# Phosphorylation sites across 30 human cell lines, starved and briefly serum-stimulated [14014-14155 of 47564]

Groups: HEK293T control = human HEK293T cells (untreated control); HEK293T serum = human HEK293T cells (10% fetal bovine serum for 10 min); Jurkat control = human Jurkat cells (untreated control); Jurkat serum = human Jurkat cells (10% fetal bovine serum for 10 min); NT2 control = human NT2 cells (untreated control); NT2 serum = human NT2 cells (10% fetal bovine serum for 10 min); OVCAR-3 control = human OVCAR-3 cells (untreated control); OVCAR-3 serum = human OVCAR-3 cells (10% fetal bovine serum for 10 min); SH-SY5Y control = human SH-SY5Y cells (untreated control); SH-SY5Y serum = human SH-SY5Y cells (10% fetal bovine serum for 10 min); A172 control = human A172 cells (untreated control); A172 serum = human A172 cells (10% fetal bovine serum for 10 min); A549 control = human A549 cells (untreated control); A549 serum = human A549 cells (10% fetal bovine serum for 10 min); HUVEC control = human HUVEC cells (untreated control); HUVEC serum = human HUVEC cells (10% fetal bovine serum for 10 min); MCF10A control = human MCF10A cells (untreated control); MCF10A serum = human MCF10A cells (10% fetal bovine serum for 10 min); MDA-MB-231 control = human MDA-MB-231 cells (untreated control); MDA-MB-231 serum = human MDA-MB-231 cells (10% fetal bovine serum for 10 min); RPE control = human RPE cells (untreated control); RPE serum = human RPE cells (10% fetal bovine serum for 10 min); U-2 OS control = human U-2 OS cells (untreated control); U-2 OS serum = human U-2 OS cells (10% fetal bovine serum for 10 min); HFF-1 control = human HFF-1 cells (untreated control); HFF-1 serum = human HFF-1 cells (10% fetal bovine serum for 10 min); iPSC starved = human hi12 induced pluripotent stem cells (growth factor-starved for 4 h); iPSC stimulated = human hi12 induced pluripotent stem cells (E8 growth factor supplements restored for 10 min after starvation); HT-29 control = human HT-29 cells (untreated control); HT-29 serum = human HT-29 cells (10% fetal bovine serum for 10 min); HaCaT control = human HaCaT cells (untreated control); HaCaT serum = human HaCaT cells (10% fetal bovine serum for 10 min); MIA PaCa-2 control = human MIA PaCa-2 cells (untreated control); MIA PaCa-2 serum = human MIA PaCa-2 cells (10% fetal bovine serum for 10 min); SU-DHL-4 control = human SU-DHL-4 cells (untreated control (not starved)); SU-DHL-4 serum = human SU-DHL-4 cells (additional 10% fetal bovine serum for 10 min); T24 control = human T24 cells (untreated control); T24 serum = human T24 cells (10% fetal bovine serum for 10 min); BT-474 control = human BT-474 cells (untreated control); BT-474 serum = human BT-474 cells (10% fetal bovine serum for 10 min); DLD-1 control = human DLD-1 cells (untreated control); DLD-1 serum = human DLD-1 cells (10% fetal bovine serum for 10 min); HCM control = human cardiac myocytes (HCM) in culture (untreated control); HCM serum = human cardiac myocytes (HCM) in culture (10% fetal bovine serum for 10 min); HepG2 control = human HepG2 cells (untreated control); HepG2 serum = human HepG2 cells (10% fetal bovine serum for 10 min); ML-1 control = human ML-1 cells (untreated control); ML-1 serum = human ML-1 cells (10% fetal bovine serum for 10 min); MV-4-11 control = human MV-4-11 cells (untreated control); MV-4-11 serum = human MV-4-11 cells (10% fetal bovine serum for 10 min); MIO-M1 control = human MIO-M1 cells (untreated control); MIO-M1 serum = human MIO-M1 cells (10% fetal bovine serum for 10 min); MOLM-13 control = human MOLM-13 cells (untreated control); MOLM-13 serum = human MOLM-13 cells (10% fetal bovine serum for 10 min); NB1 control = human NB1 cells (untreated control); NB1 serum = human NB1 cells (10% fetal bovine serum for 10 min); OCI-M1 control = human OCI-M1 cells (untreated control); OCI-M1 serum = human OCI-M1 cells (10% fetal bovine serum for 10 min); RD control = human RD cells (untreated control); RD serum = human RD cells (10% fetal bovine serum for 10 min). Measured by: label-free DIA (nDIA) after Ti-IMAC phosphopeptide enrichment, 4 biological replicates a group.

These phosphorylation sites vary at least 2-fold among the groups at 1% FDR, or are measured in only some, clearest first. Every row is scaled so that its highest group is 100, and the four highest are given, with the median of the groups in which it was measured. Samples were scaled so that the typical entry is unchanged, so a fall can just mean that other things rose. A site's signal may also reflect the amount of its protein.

CEP170B S1114 (Centrosomal protein of 170 kDa protein B) [Q9Y4F5]: HFF-1 control (100), T24 control (93), HT-29 control (88), HFF-1 serum (82), median of 48 (22); ZFHX3 S2900 (Zinc finger homeobox protein 3) [Q15911]: SH-SY5Y serum (100), SH-SY5Y control (89), BT-474 serum (82), BT-474 control (74), median of 26 (10); AEBP2 S390 (Zinc finger protein AEBP2) [Q6ZN18]: iPSC starved (100), iPSC stimulated (98), NT2 control (59), NT2 serum (58), median of 60 (17); ABCF2 T218 (ATP-binding cassette sub-family F member 2) [Q9UG63]: DLD-1 control (100), MIO-M1 control (97), DLD-1 serum (77), A549 serum (76), median of 32 (33); NAB2 S209 (NGFI-A-binding protein 2) [Q15742]: U-2 OS serum (100), U-2 OS control (68), A172 serum (28), RPE serum (27), median of 26 (8); MYO18A S102 (Unconventional myosin-XVIIIa) [Q92614]: MIA PaCa-2 control (100), MIA PaCa-2 serum (97), HT-29 serum (66), MCF10A serum (53), median of 38 (9); GLI2 S149 (Zinc finger protein GLI2) [P10070]: U-2 OS control (100), U-2 OS serum (78), NT2 serum (61), A549 serum (52), median of 22 (12); IDH1 S9 (Isocitrate dehydrogenase [NADP] cytoplasmic) [O75874]: HT-29 serum (100), HT-29 control (8), HepG2 control (7), HepG2 serum (6), median of 26 (<1); NUMA1 T1776 (Nuclear mitotic apparatus protein 1) [Q14980]: NB1 control (100), SH-SY5Y serum (84), SH-SY5Y control (81), NB1 serum (75), median of 44 (23); DAXX S415 (Death domain-associated protein 6) [Q9UER7]: OCI-M1 serum (100), OCI-M1 control (78), iPSC starved (62), MV-4-11 control (60), median of 26 (25); SPEG S488 (Striated muscle preferentially expressed protein kinase) [Q15772]: HFF-1 control (100), HFF-1 serum (54), RPE control (52), MIO-M1 control (40), median of 30 (9); CHD2 S1365 (Chromodomain-helicase-DNA-binding protein 2) [O14647]: HepG2 control (100), HaCaT serum (86), HepG2 serum (82), MCF10A control (74), median of 60 (22); SLC4A7 S403 (Sodium bicarbonate cotransporter 3) [Q9Y6M7]: HUVEC control (100), HCM serum (86), MCF10A control (79), SU-DHL-4 control (70), median of 60 (26); ZBTB24 T139 (Zinc finger and BTB domain-containing protein 24) [O43167]: iPSC stimulated (100), HEK293T serum (54), HEK293T control (46), NT2 serum (30), median of 32 (6); FBXW5 S275 (F-box/WD repeat-containing protein 5) [Q969U6]: A172 control (100), A172 serum (90), U-2 OS serum (72), U-2 OS control (70), median of 60 (20); TCEAL3 S135 (Transcription elongation factor A protein-like 3) [Q969E4]: T24 serum (100), MDA-MB-231 control (61), ML-1 serum (60), HCM serum (60), median of 38 (21); ABL1 S569 (Tyrosine-protein kinase ABL1) [P00519]: BT-474 control (100), HFF-1 control (91), BT-474 serum (87), HUVEC serum (76), median of 58 (28); G6PD S8 (Glucose-6-phosphate 1-dehydrogenase) [P11413]: A549 control (100), HFF-1 control (83), A549 serum (75), HT-29 control (73), median of 36 (15); ATR S428 (Serine/threonine-protein kinase ATR) [Q13535]: OVCAR-3 serum (100), NT2 serum (74), OVCAR-3 control (73), OCI-M1 serum (71), median of 50 (9); CHTF18 S405 (Chromosome transmission fidelity protein 18 homolog) [Q8WVB6]: DLD-1 serum (100), DLD-1 control (86), OCI-M1 serum (40), OCI-M1 control (38), median of 24 (11); DMXL1 S924 (DmX-like protein 1) [Q9Y485]: HCM serum (100), MIO-M1 serum (89), T24 serum (69), DLD-1 serum (64), median of 60 (19); NCAPH2 S284 (Condensin-2 complex subunit H2) [Q6IBW4]: SH-SY5Y control (100), SH-SY5Y serum (99), HEK293T control (98), HEK293T serum (92), median of 60 (44); PPIG S745 (Peptidyl-prolyl cis-trans isomerase G) [Q13427]: MIA PaCa-2 control (100), OVCAR-3 control (83), MIA PaCa-2 serum (76), SU-DHL-4 serum (70), median of 28 (21); CCNYL1 S112 (Cyclin-Y-like protein 1) [Q8N7R7]: HCM control (100), MCF10A control (97), A549 control (96), A549 serum (81), median of 60 (22); ANKRD27 T1023 (Ankyrin repeat domain-containing protein 27) [Q96NW4]: HT-29 control (100), MOLM-13 control (95), MOLM-13 serum (89), OCI-M1 control (84), median of 60 (16).
APOBR T572 (Apolipoprotein B receptor) [Q0VD83]: MOLM-13 control (100), MV-4-11 serum (97), MV-4-11 control (95), MOLM-13 serum (89), median of 10 (74); HYCC2 T306 (Hyccin 2) [Q8IXS8]: HT-29 serum (100), HT-29 control (99), NB1 serum (92), NB1 control (89), median of 52 (27); SAMD4A S168 (Protein Smaug homolog 1) [Q9UPU9]: MDA-MB-231 serum (100), HFF-1 serum (96), OVCAR-3 serum (75), HUVEC serum (72), median of 40 (12); AKAP11 T1100 (A-kinase anchor protein 11) [Q9UKA4]: HCM control (100), HCM serum (98), MIO-M1 serum (73), MIO-M1 control (59), median of 60 (23); ZC3HAV1 S361 (Zinc finger CCCH-type antiviral protein 1) [Q7Z2W4]: HCM control (100), RD control (98), ML-1 control (98), RD serum (94), median of 34 (17); SIK1B S634 [A0A0B4J2F2]: ML-1 serum (100), RPE serum (88), MCF10A serum (45), ML-1 control (23), median of 14 (9); TBC1D5 S522 (TBC1 domain family member 5) [Q92609]: HFF-1 serum (100), RPE serum (93), HCM serum (89), MIO-M1 serum (79), median of 60 (15); P2RY2 S327 (P2Y purinoceptor 2) [P41231]: MOLM-13 control (100), MV-4-11 control (97), MV-4-11 serum (74), MOLM-13 serum (65), median of 14 (8); RANBP2 T1396 (E3 SUMO-protein ligase RanBP2) [P49792]: iPSC stimulated (100), iPSC starved (95), NB1 serum (77), HepG2 serum (76), median of 60 (42); ATAD2 S410 (ATPase family AAA domain-containing protein 2) [Q6PL18]: BT-474 serum (100), BT-474 control (99), U-2 OS control (69), U-2 OS serum (60), median of 32 (9); NUFIP2 S376 (FMR1-interacting protein NUFIP2) [Q7Z417]: iPSC starved (100), iPSC stimulated (96), OCI-M1 serum (91), OCI-M1 control (89), median of 50 (47); BLTP1 S4124 (Bridge-like lipid transfer protein family member 1) [Q2LD37]: HFF-1 control (100), HFF-1 serum (74), HT-29 control (66), RPE control (65), median of 52 (20); BRCA2 S492 (Breast cancer type 2 susceptibility protein) [P51587]: iPSC starved (100), NT2 control (99), iPSC stimulated (94), NT2 serum (87), median of 50 (36); TICRR S441 (Treslin) [Q7Z2Z1]: HEK293T serum (100), HEK293T control (99), HT-29 control (88), Jurkat serum (88), median of 56 (47); DLGAP4 S405 (Disks large-associated protein 4) [Q9Y2H0]: NT2 control (100), NT2 serum (64), HEK293T control (7), MIA PaCa-2 serum (4), median of 8 (2); DIP2A T279 (Disco-interacting protein 2 homolog A) [Q14689]: HFF-1 control (100), HepG2 serum (64), HCM control (60), MIO-M1 control (59), median of 60 (28); NACAD S1121 (NAC-alpha domain-containing protein 1) [O15069]: NB1 control (100), NB1 serum (94), A172 control (49), A172 serum (48), median of 26 (7); NPHP3 S73 (Nephrocystin-3) [Q7Z494]: HCM control (100), HCM serum (92), HFF-1 control (57), T24 control (35), median of 32 (7); NHSL2 S1072 (NHS-like protein 2) [Q5HYW2]: ML-1 control (100), NB1 control (84), NB1 serum (80), ML-1 serum (67), median of 30 (15); RHPN2 S616 (Rhophilin-2) [Q8IUC4]: DLD-1 control (100), DLD-1 serum (94), OVCAR-3 serum (90), BT-474 serum (46), median of 34 (19); ZNF687 S1191 (Zinc finger protein 687) [Q8N1G0]: MV-4-11 control (100), MV-4-11 serum (97), NB1 control (91), HT-29 control (90), median of 58 (19); RBL2 S639 (Retinoblastoma-like protein 2) [Q08999]: MV-4-11 control (100), MV-4-11 serum (99), MOLM-13 control (81), MOLM-13 serum (78), median of 54 (14); KIAA1671 T1179 (Uncharacterized protein KIAA1671) [Q9BY89]: RPE serum (100), MCF10A serum (64), HCM serum (64), MIO-M1 serum (48), median of 48 (11); NAV1 S1014 (Neuron navigator 1) [Q8NEY1]: RPE serum (100), HUVEC serum (81), RPE control (76), HUVEC control (72), median of 46 (21); RSBN1L S96 (Lysine-specific demethylase RSBN1L) [Q6PCB5]: OCI-M1 serum (100), OCI-M1 control (75), MV-4-11 serum (61), MV-4-11 control (57), median of 30 (14).
NFATC2 S243 (Nuclear factor of activated T-cells, cytoplasmic 2) [Q13469]: SU-DHL-4 control (100), SU-DHL-4 serum (100), Jurkat serum (23), OVCAR-3 control (21), median of 10 (17); RCOR1 S127 (REST corepressor 1) [Q9UKL0]: MV-4-11 serum (100), MV-4-11 control (91), MOLM-13 control (86), MOLM-13 serum (86), median of 60 (28); RNF213 S2273 (E3 ubiquitin-protein ligase RNF213) [Q63HN8]: Jurkat control (100), A549 serum (97), A549 control (96), Jurkat serum (91), median of 60 (26); TBKBP1 S400 (TANK-binding kinase 1-binding protein 1) [A7MCY6]: OCI-M1 control (100), SU-DHL-4 control (83), OCI-M1 serum (63), SU-DHL-4 serum (61), median of 34 (15); FKBP4 S451 (Peptidyl-prolyl cis-trans isomerase FKBP4) [Q02790]: SU-DHL-4 control (100), SU-DHL-4 serum (84), MIA PaCa-2 serum (40), MIA PaCa-2 control (36), median of 18 (7); RALGPS2 S37 (Ras-specific guanine nucleotide-releasing factor RalGPS2) [Q86X27]: HFF-1 serum (100), HaCaT serum (96), HFF-1 control (81), HCM serum (68), median of 52 (20); PKM Y148 (Pyruvate kinase PKM) [P14618]: SU-DHL-4 control (100), SU-DHL-4 serum (92), HFF-1 control (76), HCM control (71), median of 30 (20); MYO9A S1733 (Unconventional myosin-IXa) [B2RTY4]: T24 control (100), SU-DHL-4 control (87), SU-DHL-4 serum (85), HT-29 serum (77), median of 56 (21); TMEM131 S1375 (Transmembrane protein 131) [Q92545]: RPE serum (100), RPE control (87), A172 serum (79), MCF10A serum (76), median of 60 (42); SETX S1663 (Probable helicase senataxin) [Q7Z333]: BT-474 serum (100), ML-1 serum (95), MIO-M1 serum (86), SU-DHL-4 control (71), median of 58 (24); TGIF2LX S25 (Homeobox protein TGIF2LX) [Q8IUE1]: SH-SY5Y control (100), SH-SY5Y serum (93), U-2 OS control (68), U-2 OS serum (60), median of 8 (38); PKP3 T178 (Plakophilin-3) [Q9Y446]: HaCaT serum (100), HaCaT control (76), MCF10A serum (70), MCF10A control (62), median of 24 (15); NCKAP5L S493 (Nck-associated protein 5-like) [Q9HCH0]: OVCAR-3 control (100), HUVEC control (84), SH-SY5Y control (80), NT2 control (68), median of 60 (25); KIAA0930 T293 (Uncharacterized protein KIAA0930) [Q6ICG6]: MV-4-11 serum (100), MV-4-11 control (91), MOLM-13 serum (77), MOLM-13 control (73), median of 60 (12); ULK1 S403 (Serine/threonine-protein kinase ULK1) [O75385]: Jurkat serum (100), Jurkat control (81), A549 control (57), A549 serum (56), median of 52 (8); CEP350 S2206 (Centrosome-associated protein 350) [Q5VT06]: HaCaT control (100), NB1 control (49), SH-SY5Y control (38), HEK293T control (35), median of 60 (11); CTNND2 S490 (Catenin delta-2) [Q9UQB3]: BT-474 control (100), BT-474 serum (79), MIO-M1 serum (51), ML-1 serum (42), median of 14 (3); CCNY Y98 (Cyclin-Y) [Q8ND76]: HepG2 serum (100), HUVEC serum (85), RPE serum (81), RPE control (78), median of 56 (28); DDX5 S480 (Probable ATP-dependent RNA helicase DDX5) [P17844]: SU-DHL-4 control (100), SU-DHL-4 serum (80), OCI-M1 control (67), OCI-M1 serum (59), median of 54 (10); CELSR3 S3209 (Cadherin EGF LAG seven-pass G-type receptor 3) [Q9NYQ7]: Jurkat control (100), Jurkat serum (68), MV-4-11 control (62), MV-4-11 serum (52), median of 12 (23); RGS3 S674 (Regulator of G-protein signaling 3) [P49796]: HUVEC control (100), HUVEC serum (94), HT-29 control (26), HT-29 serum (25), median of 22 (4); THOC1 S2 (THO complex subunit 1) [Q96FV9]: HaCaT control (100), HEK293T control (83), MDA-MB-231 control (78), HaCaT serum (78), median of 60 (29); RESF1 S715 (Retroelement silencing factor 1) [Q9HCM1]: NT2 control (100), T24 control (92), NT2 serum (85), MOLM-13 serum (74), median of 36 (18); HSD17B4 S294 (Peroxisomal multifunctional enzyme type 2) [P51659]: HFF-1 serum (100), HT-29 serum (86), HT-29 control (70), MCF10A control (63), median of 54 (21); YKT6 S174 (Synaptobrevin homolog YKT6) [O15498]: HCM control (100), HCM serum (95), MIO-M1 serum (77), MIO-M1 control (72), median of 30 (8).
LMNB2 T518 (Lamin-B2) [Q03252]: HepG2 serum (100), HepG2 control (70), MDA-MB-231 serum (50), T24 control (41), median of 52 (18); TASOR2 S219 (Protein TASOR 2) [Q5VWN6]: SU-DHL-4 control (100), NB1 serum (89), HepG2 control (87), HepG2 serum (85), median of 60 (46); TNRC18 S991 and/or S995 and/or S999 (Trinucleotide repeat-containing gene 18 protein) [O15417]: BT-474 control (100), BT-474 serum (75), MIO-M1 control (73), NB1 control (66), median of 60 (27); ICE2 S418 (Little elongation complex subunit 2) [Q659A1]: NT2 control (100), A549 control (82), Jurkat control (80), A549 serum (72), median of 42 (34); ZNF747 S141 (Zinc finger protein 747) [Q9BV97]: HEK293T control (100), HEK293T serum (93), Jurkat control (70), Jurkat serum (63), median of 58 (24); SEPTIN11 S9 (Septin-11) [Q9NVA2]: DLD-1 serum (100), DLD-1 control (93), HFF-1 control (75), HFF-1 serum (48), median of 30 (12); SENP5 S465 (Sentrin-specific protease 5) [Q96HI0]: Jurkat serum (100), Jurkat control (98), ML-1 serum (74), ML-1 control (73), median of 48 (20); KMT2D S4849 (Histone-lysine N-methyltransferase 2D) [O14686]: HepG2 control (100), HepG2 serum (99), MOLM-13 serum (63), BT-474 control (59), median of 60 (29); ADD2 S701 (Beta-adducin) [P35612]: A172 control (100), A172 serum (90), NT2 control (62), MIO-M1 serum (47), median of 32 (21); MCPH1 S277 (Microcephalin) [Q8NEM0]: MOLM-13 control (100), MOLM-13 serum (86), OCI-M1 serum (72), NT2 control (72), median of 32 (25); YBX3 S324 (Y-box-binding protein 3) [P16989]: HCM control (100), HCM serum (89), U-2 OS serum (65), OVCAR-3 control (60), median of 56 (17); ANKRD11 S834 (Ankyrin repeat domain-containing protein 11) [Q6UB99]: MIA PaCa-2 serum (100), MIA PaCa-2 control (94), NT2 serum (78), iPSC starved (74), median of 54 (21); SLC4A1AP S28 (Kanadaptin) [Q9BWU0]: NB1 control (100), NB1 serum (100), A549 control (18), HEK293T control (17), median of 60 (12); ADAR T808 (Double-stranded RNA-specific adenosine deaminase) [P55265]: OCI-M1 control (100), iPSC stimulated (89), OCI-M1 serum (84), NB1 serum (78), median of 54 (23); CAPZA2 T63 (F-actin-capping protein subunit alpha-2) [P47755]: DLD-1 serum (100), MV-4-11 serum (42), HCM serum (41), HCM control (40), median of 48 (16); MYO1C S343 (Unconventional myosin-Ic) [O00159]: HFF-1 control (100), HFF-1 serum (81), HT-29 serum (72), HT-29 control (63), median of 36 (5); ZNF644 S1000 (Zinc finger protein 644) [Q9H582]: SH-SY5Y control (100), SH-SY5Y serum (89), NT2 control (81), HEK293T control (75), median of 60 (22); CCDC149 S414 (Coiled-coil domain-containing protein 149) [Q6ZUS6]: BT-474 serum (100), BT-474 control (100), RPE control (87), RPE serum (85), median of 30 (22); SYTL2 S493 (Synaptotagmin-like protein 2) [Q9HCH5]: HaCaT control (100), HaCaT serum (66), HFF-1 control (62), DLD-1 control (57), median of 16 (9); ANAPC1 S313 (Anaphase-promoting complex subunit 1) [Q9H1A4]: HEK293T control (100), A549 control (90), NT2 control (84), NT2 serum (81), median of 54 (19); NES S413 (Nestin) [P48681]: RD serum (100), RD control (87), HUVEC control (81), HUVEC serum (73), median of 18 (9); MDC1 T1608 (Mediator of DNA damage checkpoint protein 1) [Q14676]: OCI-M1 serum (100), OCI-M1 control (98), HepG2 serum (78), MV-4-11 serum (73), median of 60 (26); PARD3 S383 (Partitioning defective 3 homolog) [Q8TEW0]: A549 serum (100), A549 control (99), MDA-MB-231 serum (69), iPSC stimulated (64), median of 54 (32); BCL11A S328 (BCL11 transcription factor A) [Q9H165]: SU-DHL-4 control (100), SU-DHL-4 serum (79), Jurkat control (54), Jurkat serum (52), median of 30 (13); BCL11A S332 (BCL11 transcription factor A) [Q9H165]: SU-DHL-4 control (100), SU-DHL-4 serum (79), Jurkat control (55), Jurkat serum (52), median of 30 (13).
TP53BP1 S1320 (TP53-binding protein 1) [Q12888]: RD control (100), RD serum (79), ML-1 control (46), OVCAR-3 control (44), median of 30 (11); ACACA S23 (Acetyl-CoA carboxylase 1) [Q13085]: MCF10A serum (100), A172 serum (99), U-2 OS serum (62), RPE serum (56), median of 26 (9); SPTAN1 S1041 (Spectrin alpha chain, non-erythrocytic 1) [Q13813]: RPE serum (100), MCF10A control (88), RPE control (84), HCM serum (76), median of 28 (15); CEP170B S1040 (Centrosomal protein of 170 kDa protein B) [Q9Y4F5]: MCF10A serum (100), MIA PaCa-2 serum (94), MCF10A control (93), MIA PaCa-2 control (70), median of 52 (13); NOP53 S93 (Ribosome biogenesis protein NOP53) [Q9NZM5]: iPSC stimulated (100), OCI-M1 control (97), iPSC starved (95), OCI-M1 serum (88), median of 44 (32); GTF3C3 S282 (General transcription factor 3C polypeptide 3) [Q9Y5Q9]: NT2 control (100), NT2 serum (97), BT-474 serum (60), SH-SY5Y control (56), median of 58 (16); HSD17B4 S318 (Peroxisomal multifunctional enzyme type 2) [P51659]: HepG2 serum (100), HepG2 control (90), MIA PaCa-2 serum (66), HFF-1 control (62), median of 52 (18); MEX3C S88 (RNA-binding E3 ubiquitin-protein ligase MEX3C) [Q5U5Q3]: SU-DHL-4 control (100), SU-DHL-4 serum (95), T24 serum (53), HaCaT control (49), median of 24 (13); BCL2L13 S420 (Bcl-2-like protein 13) [Q9BXK5]: HaCaT control (100), HaCaT serum (93), RPE control (82), MDA-MB-231 serum (81), median of 56 (29); MEF2A S453 (Myocyte-specific enhancer factor 2A) [Q02078]: HUVEC control (100), RPE control (88), HUVEC serum (79), RPE serum (52), median of 20 (14); OSBPL10 S64 (Oxysterol-binding protein-related protein 10) [Q9BXB5]: U-2 OS control (100), HUVEC control (87), T24 control (83), OVCAR-3 control (80), median of 44 (32); RAB20 S142 (Ras-related protein Rab-20) [Q9NX57]: HT-29 control (100), HT-29 serum (95), DLD-1 control (74), DLD-1 serum (64), median of 34 (13); BCL9L S975 (B-cell CLL/lymphoma 9-like protein) [Q86UU0]: HFF-1 serum (100), HFF-1 control (86), HT-29 serum (83), RPE serum (82), median of 60 (37); CLTC S1466 (Clathrin heavy chain 1) [Q00610]: OCI-M1 serum (100), MOLM-13 serum (100), MV-4-11 serum (86), OCI-M1 control (84), median of 24 (11); KHNYN S353 and/or S359 (Protein KHNYN) [O15037]: MCF10A control (100), HUVEC control (78), ML-1 control (70), RD control (63), median of 60 (21); TRIM46 S88 (Tripartite motif-containing protein 46) [Q7Z4K8]: NB1 control (100), NB1 serum (74), SH-SY5Y control (45), SH-SY5Y serum (37), median of 18 (12); FAM91A1 S826 (Protein FAM91A1) [Q658Y4]: A172 serum (100), A172 control (94), MDA-MB-231 control (76), MDA-MB-231 serum (74), median of 32 (23); DEAF1 T432 (Deformed epidermal autoregulatory factor 1 homolog) [O75398]: Jurkat control (100), DLD-1 serum (93), DLD-1 control (66), MOLM-13 control (60), median of 44 (10); TRIM2 S10 (Tripartite motif-containing protein 2) [Q9C040]: HFF-1 serum (100), NB1 serum (79), NB1 control (65), MIO-M1 serum (49), median of 44 (14); CEP170B S1545 (Centrosomal protein of 170 kDa protein B) [Q9Y4F5]: MCF10A serum (100), MCF10A control (67), iPSC starved (60), HaCaT control (56), median of 48 (24); ZDHHC5 S274 (Palmitoyltransferase ZDHHC5) [Q9C0B5]: HepG2 serum (100), HCM control (75), NB1 serum (64), MDA-MB-231 serum (63), median of 60 (15); SYDE2 S104 (Rho GTPase-activating protein SYDE2) [Q5VT97]: DLD-1 serum (100), DLD-1 control (90), U-2 OS control (76), iPSC stimulated (71), median of 38 (9); RCSD1 S120 (CapZ-interacting protein) [Q6JBY9]: MV-4-11 serum (100), MV-4-11 control (93), Jurkat control (79), Jurkat serum (70), median of 14 (5); DSTN S155 (Destrin) [P60981]: HFF-1 control (100), MCF10A control (93), RPE control (84), MCF10A serum (81), median of 42 (17); AKR1B10 S23 (Aldo-keto reductase family 1 member B10) [O60218]: A549 control (100), A549 serum (92), HepG2 control (4), HepG2 serum (3), median of 8 (<1).
EIF4G1 T647 (Eukaryotic translation initiation factor 4 gamma 1) [Q04637]: HaCaT serum (100), HaCaT control (82), T24 control (82), MIO-M1 control (77), median of 60 (35); EML3 S198 (Echinoderm microtubule-associated protein-like 3) [Q32P44]: HCM serum (100), HFF-1 serum (95), RPE serum (59), T24 serum (58), median of 60 (16); AFDN S1182 (Afadin) [P55196]: HT-29 serum (100), HT-29 control (97), MCF10A serum (91), MCF10A control (84), median of 58 (31); AHNAK2 S589 (Protein AHNAK2) [Q8IVF2]: HCM control (100), HCM serum (34), HFF-1 control (7), RPE control (6), median of 16 (4); UNC13B S254 (Protein unc-13 homolog B) [O14795]: BT-474 serum (100), BT-474 control (68), MCF10A control (39), U-2 OS serum (39), median of 54 (14); GNL3L S465 (Guanine nucleotide-binding protein-like 3-like protein) [Q9NVN8]: iPSC starved (100), DLD-1 serum (98), iPSC stimulated (95), MIA PaCa-2 serum (91), median of 60 (50); SCRIB S1306 (Protein scribble homolog) [Q14160]: A172 control (100), MOLM-13 control (90), MDA-MB-231 control (88), A549 control (85), median of 60 (33); GIGYF1 S24 (GRB10-interacting GYF protein 1) [O75420]: NT2 control (100), iPSC stimulated (87), NT2 serum (77), HT-29 control (74), median of 60 (32); ZFHX3 S3616 (Zinc finger homeobox protein 3) [Q15911]: SH-SY5Y control (100), BT-474 serum (61), SH-SY5Y serum (53), BT-474 control (33), median of 30 (10); SPTBN1 T2195 (Spectrin beta chain, non-erythrocytic 1) [Q01082]: NB1 serum (100), NB1 control (97), HFF-1 control (83), ML-1 control (72), median of 42 (19); NR3C1 S508 (Glucocorticoid receptor) [P04150]: HCM control (100), HCM serum (60), MIO-M1 serum (19), HFF-1 control (18), median of 22 (5); DDX1 T170 (ATP-dependent RNA helicase DDX1) [Q92499]: MOLM-13 serum (100), MOLM-13 control (89), SU-DHL-4 control (30), SU-DHL-4 serum (19), median of 24 (5); USP47 S1025 (Ubiquitin carboxyl-terminal hydrolase 47) [Q96K76]: MV-4-11 serum (100), MV-4-11 control (97), NB1 control (88), NB1 serum (84), median of 58 (15); LMNA S107 (Prelamin-A/C) [P02545]: HT-29 control (100), HT-29 serum (95), NB1 serum (72), HFF-1 control (64), median of 40 (22); DCP1A S142 (mRNA-decapping enzyme 1A) [Q9NPI6]: Jurkat serum (100), Jurkat control (90), SU-DHL-4 control (62), SU-DHL-4 serum (46), median of 60 (17); CDC42EP1 S192 (Cdc42 effector protein 1) [Q00587]: HFF-1 control (100), RPE control (99), HCM control (77), RPE serum (75), median of 50 (29); RSRC2 S218 (Arginine/serine-rich coiled-coil protein 2) [Q7L4I2]: Jurkat serum (100), MDA-MB-231 control (82), Jurkat control (78), HepG2 control (72), median of 56 (15).